**Plasma polar metabolites across never, current and former smokers (Homo sapiens), HILIC negative mode**

Plasma came from a multicentre COPD cohort of adults aged about 45–80. It included current and former smokers with at least 10 pack-years and matched never-smoking controls. The samples were profiled by HILIC negative-ion LC-MS/MS. Smoking groups also differ in lung disease, age, diet and medication.

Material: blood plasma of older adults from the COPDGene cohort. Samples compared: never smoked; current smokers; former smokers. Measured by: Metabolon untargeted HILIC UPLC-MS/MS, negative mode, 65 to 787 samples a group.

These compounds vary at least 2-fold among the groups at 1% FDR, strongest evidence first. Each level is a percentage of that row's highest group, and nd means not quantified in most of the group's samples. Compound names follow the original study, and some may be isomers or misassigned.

Citraconic acid or Glutaconic acid: never smoked = 33, current smokers = 77, former smokers = 100; 2-Isopropylmalic acid: never smoked = 100, current smokers = 44, former smokers = 55; Quinic acid: never smoked = 35, current smokers = 81, former smokers = 100; Salicylic acid: never smoked = 60, current smokers = 44, former smokers = 100; 5-Acetylamino-6-formylamino-3-methyluracil: never smoked = 41, current smokers = 100, former smokers = 86.

The caffeine metabolite 5-acetylamino-6-formylamino-3-methyluracil is highest in current smokers, consistent with greater coffee intake and the known induction of caffeine-metabolising CYP1A2 by smoking. Quinic acid, also coffee-related, is low in never smokers. Salicylic acid is highest in former smokers, plausibly reflecting aspirin use in an older, more cardiovascular-treated group.